Proteins of small vesicles, microvesicles and soluble secreted protein from CHO-K1 bioreactor cultures across growth phases

Chinese hamster ovary CHO-K1 suspension cells were grown in serum-free medium in lab-scale bioreactors and sampled during logarithmic growth, stationary phase, and early and late death phase, at roughly 80% and 60% viability. From the culture broth, larger microvesicles were pelleted at 20,000 g. Small extracellular vesicles, which include exosomes of endosomal origin, were then collected by ultracentrifugation at 100,000 g after 0.22 µm filtration, and the remaining soluble host cell protein was concentrated from the vesicle-depleted medium. Comparing these fractions shows which proteins travel in vesicles of each size class and which are secreted freely, and how this shifts as the culture ages.

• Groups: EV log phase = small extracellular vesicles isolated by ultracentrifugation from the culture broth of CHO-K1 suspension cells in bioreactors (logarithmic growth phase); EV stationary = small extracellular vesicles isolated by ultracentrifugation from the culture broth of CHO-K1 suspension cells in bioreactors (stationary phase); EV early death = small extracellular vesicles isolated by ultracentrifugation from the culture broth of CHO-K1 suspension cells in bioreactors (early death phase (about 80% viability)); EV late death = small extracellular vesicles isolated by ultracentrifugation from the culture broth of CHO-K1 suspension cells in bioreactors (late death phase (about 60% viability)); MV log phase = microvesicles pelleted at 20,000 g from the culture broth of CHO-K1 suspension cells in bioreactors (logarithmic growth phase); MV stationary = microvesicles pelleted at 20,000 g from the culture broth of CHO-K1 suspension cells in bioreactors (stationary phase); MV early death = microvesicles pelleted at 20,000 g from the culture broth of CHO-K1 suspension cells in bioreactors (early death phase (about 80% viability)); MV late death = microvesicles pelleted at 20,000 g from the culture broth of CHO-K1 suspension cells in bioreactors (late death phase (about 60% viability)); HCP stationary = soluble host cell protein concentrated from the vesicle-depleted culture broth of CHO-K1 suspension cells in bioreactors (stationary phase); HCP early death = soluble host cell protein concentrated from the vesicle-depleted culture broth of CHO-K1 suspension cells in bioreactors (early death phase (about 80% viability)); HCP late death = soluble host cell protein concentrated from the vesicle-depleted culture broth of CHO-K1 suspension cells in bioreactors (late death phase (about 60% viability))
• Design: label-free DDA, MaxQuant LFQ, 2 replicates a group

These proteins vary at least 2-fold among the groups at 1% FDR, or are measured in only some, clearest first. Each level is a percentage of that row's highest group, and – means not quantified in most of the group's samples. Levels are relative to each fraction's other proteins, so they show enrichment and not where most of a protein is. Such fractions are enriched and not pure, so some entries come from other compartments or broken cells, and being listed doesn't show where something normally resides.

Gene	Description	EV log phase	EV stationary	EV early death	EV late death	MV log phase	MV stationary	MV early death	MV late death	HCP stationary	HCP early death	HCP late death
Ptgfrn		57	100	91	7	11	23	50	41	<1	<1	<1
H671_2g5666	Collagen alpha-1(III) chain-like isoform 2	100	68	24	7	2	2	<1	<1	24	11	10
I79_022367	Nucleobindin-2	<1	2	1	5	–	–	–	–	100	11	10
Nolc1	Nucleolar and coiled-body phosphoprotein 1 isoform X1	–	<1	<1	<1	–	–	<1	<1	6	48	100
Ppib	Peptidyl-prolyl cis-trans isomerase	3	14	15	10	<1	<1	<1	2	21	100	75
Lamb1		70	100	6	7	2	2	<1	<1	27	<1	1
Pxdn	Peroxidasin	69	100	43	29	5	6	1	<1	29	11	3
Col12a1	Collagen alpha-1(XII) chain	100	95	32	8	14	7	2	1	3	<1	–
Lama5	Laminin subunit alpha-5	100	81	14	15	3	1	1	1	52	10	8
Clu	Clusterin	29	29	35	27	4	4	<1	<1	100	14	15
Eif4b	Eukaryotic translation initiation factor 4B	<1	<1	<1	<1	7	5	2	2	9	35	100
ICAM1	Intercellular adhesion molecule 1	16	30	15	3	43	49	100	97	6	2	1
I79_004757	Complement C1q tumor necrosis factor-related protein 1	100	53	16	5	21	15	3	<1	4	<1	1
I79_004852	Kinesin-like protein KIF14	–	–	–	–	100	21	<1	<1	–	–	–
I79_012808	Suprabasin	–	<1	<1	<1	–	–	–	–	100	36	54
H671_2g5665	Collagen alpha-2(V) chain	100	84	41	14	21	11	2	<1	12	10	7
Emilin1	EMILIN-1	74	100	47	22	35	27	1	1	51	7	3
I79_017372	Fibronectin	57	100	37	21	73	60	7	3	22	4	1
Hist2h3b	Histone H3	25	45	17	4	3	14	77	100	1	1	1
I79_011286	Microtubule-associated protein	1	1	1	2	27	13	21	18	14	53	100
LOC100752904	H1.2 linker histone, cluster member	36	19	11	2	32	67	100	65	3	1	4
I79_015301	Nidogen-1	36	70	43	40	7	8	2	<1	100	17	10
Kif23	Kinesin-like protein	12	1	<1	–	100	45	3	1	–	–	–
I79_022098	Ferritin	77	40	100	43	16	10	8	11	–	1	6
Lgmn	Legumain	<1	9	4	22	–	–	–	–	100	50	6
H671_8g19557	Protein disulfide-isomerase	3	3	18	88	2	2	5	4	100	54	51
Atp1a1		24	35	6	1	36	90	84	100	–	–	–
Adgrg1	Adhesion G-protein coupled receptor G1	56	100	49	14	27	10	1	–	24	39	14
I79_015397	DNA topoisomerase I	22	29	15	2	–	8	100	85	–	–	–
Itgb1	Integrin beta	65	52	15	2	100	80	71	57	–	–	–
Tinagl1	Tubulointerstitial nephritis antigen-like	71	100	26	11	63	32	13	6	10	4	2
I79_000007	Inter-alpha-trypsin inhibitor heavy chain H5	12	24	15	14	3	4	5	2	100	16	7
H671_3g8828	Drebrin	–	4	–	2	27	41	26	24	24	100	93
Pcolce	Procollagen C-endopeptidase enhancer 1	52	100	44	26	12	6	3	4	50	38	24
Pebp1	Phosphatidylethanolamine-binding protein 1	2	5	3	5	11	9	10	18	16	100	63
Serpinh1		16	46	100	90	3	9	17	10	14	13	6
Gpc1		69	100	17	9	16	18	8	4	41	9	3
P4hb	Protein disulfide-isomerase	–	4	7	23	9	6	2	2	100	72	65
I79_024775	Calsyntenin-1	–	–	2	2	–	–	–	–	100	11	6
Cct2	T-complex protein 1 subunit beta	23	26	100	88	3	6	30	28	12	7	10
H671_3g8716	60S ribosomal protein L13	2	9	25	16	14	16	93	100	–	–	–
I79_009191	Basigin	77	62	13	2	100	98	57	43	–	–	–
Calu		4	5	6	10	–	6	2	2	100	13	21
I79_023340	Amino acid transporter heavy chain SLC3A2	21	61	12	2	22	53	100	63	3	1	–
Nucb1	Nucleobindin-1	1	5	3	8	–	–	–	–	100	17	23
I79_020269	EGF-containing fibulin-like extracellular matrix protein 1	26	55	62	100	13	8	3	7	–	–	–
Ccdc80	Coiled-coil domain-containing protein 80	40	34	23	15	22	16	5	3	100	47	24
H671_2g5605	Brain acid soluble protein 1	4	7	4	<1	11	17	43	100	–	2	4
H671_2g5970	Myosin-9	42	100	77	46	21	72	54	38	–	2	5
I79_021326	Lactadherin	23	100	8	1	55	40	32	21	22	2	–
I79_022432	Serine/arginine repetitive matrix protein 2	–	–	–	–	7	3	4	11	4	100	78
I79_009616	Prelamin-A/C	3	9	23	55	–	8	12	15	47	70	100
I79_007487	Charged multivesicular body protein 4b	100	64	26	5	65	57	47	35	11	4	6
I79_018191	45 kDa calcium-binding protein	–	2	1	2	–	–	–	–	100	5	7
Mapre1		11	7	6	4	32	18	5	8	10	100	33
Cald1		–	–	2	7	8	6	13	10	20	56	100
Arhgdia	Rho GDP-dissociation inhibitor 1	2	21	6	13	2	21	34	33	21	100	84
H671_1g1302	Spectrin beta chain, brain 1 isoform 1	4	4	6	9	69	39	13	17	10	100	75
Gaa	Lysosomal alpha-glucosidase	3	33	54	41	–	–	–	–	100	42	11
I79_006816	Carboxypeptidase	–	2	5	8	–	–	–	–	100	6	3
Lpl	Lipoprotein lipase	76	73	44	19	9	2	1	–	100	30	11
EIF3A	Eukaryotic translation initiation factor 3 subunit A	–	–	–	–	3	3	2	2	7	40	100
I79_010495	Basement membrane-specific heparan sulfate proteoglycan core protein	73	100	34	20	29	39	22	8	45	6	5
Racgap1	Rac GTPase-activating protein 1	6	4	–	–	100	38	4	3	–	–	–
ctsz	Cathepsin Z	3	8	12	25	–	–	–	–	100	20	20
Ldha	L-lactate dehydrogenase	4	14	49	86	11	26	52	58	60	100	75
Cit	Citron Rho-interacting kinase	–	–	–	–	100	51	3	7	–	–	–
Rps3a1	40S ribosomal protein S3a	16	16	31	20	12	21	74	100	6	7	18
Hsp90b1	Endoplasmin	19	5	40	75	25	30	32	29	100	91	65
Fasn	Fatty acid synthase	30	46	100	94	9	32	58	48	29	10	6
H2afv	Histone H2A	18	15	15	11	2	9	100	66	–	–	–
H671_2g7362	Golgi-associated plant pathogenesis-related protein 1	26	38	26	3	53	100	97	84	–	–	–
I79_007438	Follistatin-related protein 1	7	6	4	5	–	–	–	–	100	13	10
Anxa1	Annexin	30	25	22	11	22	35	100	93	10	31	7
H671_1g3499	Lamina-associated polypeptide 2, isoforms beta/delta/epsilon/gamma	–	–	–	–	5	5	18	21	12	83	100
Slc7a5	Large neutral amino acids transporter small subunit 1	22	20	6	1	16	33	100	84	–	–	–
I79_009786	T-complex protein 1 subunit alpha	17	27	100	88	5	8	35	26	29	9	5
Flnb	Filamin, beta	23	33	55	100	57	54	48	50	7	20	14
Mmp9	Matrix metalloproteinase-9	61	100	7	4	–	–	–	–	4	2	–
Cct5	T-complex protein 1 subunit epsilon	73	32	82	100	16	22	32	28	21	10	7
Cct3	T-complex protein 1 subunit gamma	51	41	100	77	20	16	25	24	20	7	7
Nsfl1c	NSFL1 cofactor p47	6	13	22	31	26	18	17	19	31	85	100
H671_3g10301	Periaxin	–	18	11	3	43	77	100	80	6	25	31
Pdia3	Protein disulfide-isomerase	35	16	12	12	–	10	4	2	15	100	30
LOC100768693	Cathepsin L	3	8	6	14	–	–	–	–	100	45	39
I79_022400	Nucleolin	21	9	14	15	4	7	10	8	53	49	100
I79_020974	Serine protease HTRA1	100	36	39	13	–	–	–	–	89	5	4
Sh3bgrl	SH3 domain-binding glutamic acid-rich-like protein	–	–	–	–	6	6	14	10	62	89	100
I79_017410	Prosaposin	36	100	32	18	–	–	–	–	39	5	5
I79_003599	Chondroitin sulfate proteoglycan 4	9	16	9	13	9	14	11	12	100	53	22
Hspa8		100	42	28	9	85	61	17	11	36	3	11
Slc9a3r1	Na(+)/H(+) exchange regulatory cofactor NHE-RF	7	12	7	15	100	78	70	68	22	43	45
I79_002954	Peroxiredoxin-1	8	9	56	73	31	23	97	100	11	19	43
Ctsb	Cathepsin B	5	31	8	14	–	–	–	–	100	16	11
I79_024197	Lactadherin	63	74	19	6	100	58	20	6	–	–	–
Aga	N(4)-(Beta-N-acetylglucosaminyl)-L-asparaginase	8	6	3	9	–	–	–	–	100	11	13
LOC100752547	Histone H1.0	–	–	–	–	6	19	100	56	–	–	–
I79_018001	A disintegrin and metalloproteinase with thrombospondin motifs 1	100	62	6	5	29	9	–	–	11	–	–
C1r	Complement C1r subcomponent	75	100	17	20	–	–	–	–	69	17	6
I79_007934	Hematological and neurological expressed 1-like protein	–	–	–	–	6	4	5	8	5	64	100
Igfbp4	Insulin-like growth factor-binding protein 4	8	10	10	14	–	–	–	–	99	66	100
I79_001876	Ribosome-binding protein 1	–	7	19	36	23	10	8	8	27	39	100
Sdc4	Syndecan	14	28	7	5	11	31	35	22	100	13	34
I79_012882	Macrophage-capping protein	2	5	4	12	3	5	5	6	38	100	39
H671_1g2241	Decorin	7	17	10	8	–	–	–	–	100	27	11
Aars	Alanine--tRNA ligase, cytoplasmic	39	32	84	100	13	41	98	86	22	10	6
Phgdh	D-3-phosphoglycerate dehydrogenase	8	10	10	9	31	47	97	100	7	2	–
I79_011006	Small ribosomal subunit protein RACK1	10	50	100	59	–	2	27	33	41	36	26
I79_005430	Alpha-mannosidase	15	100	45	26	–	–	–	–	35	32	4
Eif2a	Eukaryotic translation initiation factor 2A	–	–	–	–	–	4	7	19	13	100	47
I79_016187	Nuclear migration protein nudC	4	8	13	49	12	23	28	23	100	42	98
I79_003745	Beta-2-microglobulin	28	8	8	6	33	15	7	5	100	25	52
H671_4g13227	Heat shock protein Hsp20 containing protein	28	17	6	5	100	22	10	11	16	7	5
I79_024527	Pigment epithelium-derived factor	6	100	45	45	–	–	–	–	8	95	4
H671_3g9525	Calreticulin	–	–	6	9	–	9	12	7	100	31	64
I79_016312	Protein phosphatase 1 regulatory subunit	–	–	–	–	–	–	–	–	7	39	100
Cdc42	Cell division control protein 42 homolog	48	83	25	23	69	79	100	75	–	10	11
H671_2g5647	Twinfilin-1	–	–	–	–	–	–	–	–	6	100	23
S100a10	Protein S100-A10	–	8	27	17	–	20	89	100	13	45	23
I79_007616	protein disulfide-isomerase	–	9	33	63	6	13	14	13	33	100	39
Mdh1	Malate dehydrogenase	19	17	29	35	7	10	62	61	42	100	82
I79_012084	Serine/arginine repetitive matrix protein 1	–	–	–	–	–	6	52	100	8	30	13
Sema3b	Semaphorin-3B	44	100	37	13	–	–	–	–	48	23	10
I79_003696	Bcl-2-associated transcription factor 1	–	–	–	–	–	–	–	–	6	51	100
Gnb1	Guanine nucleotide binding protein (G protein), beta 1	16	100	15	5	6	39	34	38	–	–	–
Park7	protein deglycase	13	20	49	95	38	75	100	82	13	53	62
Hexa	Beta-hexosaminidase	–	32	14	10	–	–	–	–	100	21	5
Rpl23a		14	14	13	12	30	14	58	100	23	12	21
Rpl3	Large ribosomal subunit protein uL3	6	5	19	15	5	6	84	100	–	–	–
B4gat1	Beta-1,4-glucuronyltransferase 1	–	–	–	–	–	–	–	–	100	26	7
Siae	Sialate O-acetylesterase	–	22	22	8	–	–	–	–	100	5	8
I79_016198	Collagen alpha-5(IV) chain	100	56	18	7	–	–	–	–	–	–	–
Hspe1		–	–	11	34	36	38	10	–	100	90	96
Aplp2		–	–	–	–	–	–	–	–	100	6	10
H671_3g10407	Golgi membrane protein 1	–	–	–	–	–	–	–	–	100	5	18
Stx12	Syntaxin-12	–	–	–	–	–	–	7	15	10	100	84
I79_006739	60S ribosomal protein L4	–	–	–	–	–	34	90	100	9	8	10
H671_3g9664	Neuroblast differentiation-associated protein AHNAK-like protein	–	60	17	17	93	98	75	100	23	76	50
Pam	Peptidyl-glycine alpha-amidating monooxygenase B	10	8	14	19	–	–	–	–	100	30	20
Tpm3		12	9	11	30	100	47	23	25	17	12	35
Rdx	Radixin	37	54	28	22	41	100	78	61	26	10	25
Rpl6	60S ribosomal protein L6	19	50	30	42	6	78	83	100	6	15	24
Hyou1		–	5	40	59	–	–	–	–	100	58	25
I79_008970	protein-lysine 6-oxidase	–	100	28	22	–	–	–	–	9	10	7
Tpm4	Tropomyosin alpha-1 chain-like protein	14	8	14	61	–	33	22	19	100	18	29
Akr1b1	aldose reductase	10	15	7	8	–	36	32	14	27	100	40
Clic1	Chloride intracellular channel protein	31	62	41	36	58	100	94	36	35	25	10
Mesd	LRP chaperone MESD	–	–	–	7	–	–	–	–	7	100	17
Hnrnpab		–	29	40	53	–	7	17	19	69	89	100
Pdlim1	PDZ and LIM domain 1 (elfin)	31	28	11	25	70	45	31	39	11	100	62
I79_023202	Endothelial differentiation-related factor 1	–	–	–	–	–	–	–	–	9	65	100
H671_1g2886	High mobility group protein B1	61	20	98	73	8	11	32	39	61	92	100
Alcam	CD166 antigen	88	73	–	–	72	95	86	69	100	16	17
Hdlbp	Vigilin	–	34	21	7	11	44	100	92	–	–	–
Dag1		7	20	–	–	–	–	10	14	100	75	52
Lgals1	Galectin	24	27	21	32	54	71	100	94	14	22	28
Sema3a		–	44	24	12	–	–	–	–	100	18	10
Lipa	Lipase	19	10	46	35	–	–	–	–	100	21	9
I79_011363	High mobility group protein B2	66	45	46	35	–	–	10	9	53	70	100
Gns		–	–	–	–	–	–	–	–	100	9	–
I79_010126	Histone H3.1t	–	–	–	–	11	22	100	75	–	–	–
Crip2		–	52	16	18	–	100	33	12	–	–	–
Epb41l2	Band 4.1-like protein 2	40	51	10	–	100	74	31	27	21	12	34
Psmd2	26S proteasome non-ATPase regulatory subunit 2	30	45	78	40	51	73	75	60	100	26	9
Psmd9	26S proteasome non-ATPase regulatory subunit 9	–	–	9	17	41	22	29	30	32	100	89
H671_4g12093	Large ribosomal subunit protein eL29	12	16	16	20	100	67	82	99	24	24	94
I79_000779	T-complex protein 1 subunit theta	11	24	92	100	–	16	49	48	–	–	–
Cad		19	100	52	10	44	25	22	22	–	–	–
Hnrnpc	Heterogeneous nuclear ribonucleoprotein C-like 1-like isoform 2	–	–	18	12	48	36	60	100	65	26	53
Mvp		46	98	100	59	15	29	59	46	–	–	–
Abcf1	ATP-binding cassette sub-family F member 1	–	–	–	–	22	12	12	26	19	96	100
Clta		41	100	92	46	32	23	10	29	–	–	–
Galnt2	Polypeptide N-acetylgalactosaminyltransferase	100	48	25	12	–	–	–	–	51	84	23
Ugp2		18	23	61	100	–	12	53	32	74	25	17
I79_024805	Reticulocalbin-3	–	–	12	26	24	–	15	23	66	100	83
I79_004785	Septin-9	–	–	–	–	100	45	22	13	28	92	74
Cstb	Cystatin-B	–	–	–	–	–	11	31	17	18	100	51
HSPA5	Endoplasmic reticulum chaperone BiP	28	29	63	100	20	24	24	24	63	54	69
Gja1	Gap junction protein	–	–	–	–	81	100	11	11	–	–	–
I79_021290	Septin	13	18	55	100	62	61	55	52	31	34	50
I79_005452	Ganglioside GM2 activator	–	–	–	12	–	–	–	–	100	46	30
Akr1a1	Aldo-keto reductase family 1 member A1	–	–	–	12	33	32	100	99	16	43	13
I79_023615	Procollagen-lysine,2-oxoglutarate 5-dioxygenase 1	36	100	27	12	–	–	–	–	–	–	–
I79_018184	Agrin	82	100	18	15	–	–	–	–	–	–	–
I79_013664	Treacle protein	–	–	–	–	–	–	–	–	14	72	100
Tkt	Transketolase	61	41	88	100	19	30	42	24	94	34	65
Mydgf	Myeloid derived growth factor	–	–	–	–	–	–	–	–	15	58	100
Cdc42se1	CDC42 small effector protein 1	–	–	–	–	100	48	22	16	–	–	–
H671_1g3484	Zyxin	24	25	28	43	64	68	40	33	19	87	100
Anxa6	Annexin	52	73	60	16	34	58	86	100	–	–	–
Arpp19		–	–	–	–	–	–	–	–	15	63	100
Psrc1	Proline/serine-rich coiled-coil 1	–	–	–	–	100	16	–	–	–	–	–
Tnfsf9	Tumor necrosis factor (ligand) superfamily, member 9	–	–	–	–	–	–	–	–	100	42	16
C1qtnf5	C1q and tumor necrosis factor related protein 5	100	76	36	16	–	–	–	–	–	–	–
Anxa5	Annexin	–	27	20	–	17	18	98	100	–	–	–
Tspan6	Tetraspanin	75	100	36	17	25	31	75	79	–	–	–
Cap1	Adenylyl cyclase-associated protein	55	75	81	100	20	28	56	46	40	77	29
Pa2g4	Proliferation-associated protein 2G4	34	29	67	89	–	27	92	81	100	61	37

Basement-membrane and matrix proteins, including laminin subunits, peroxidasin and several collagens, as well as the exosome-associated Ptgfrn, are highest in small vesicles from the growth and stationary phases. The cytokinesis kinesins KIF23 and KIF14 peak in microvesicles from the logarithmic phase, which is consistent with midbody-derived particles. Nuclear proteins such as core and linker histones rise in death-phase microvesicles, where apoptotic material likely contributes. ER-resident proteins such as cyclophilin B and protein disulfide-isomerase, and the secreted Golgi protein nucleobindin-2, peak in the soluble fraction.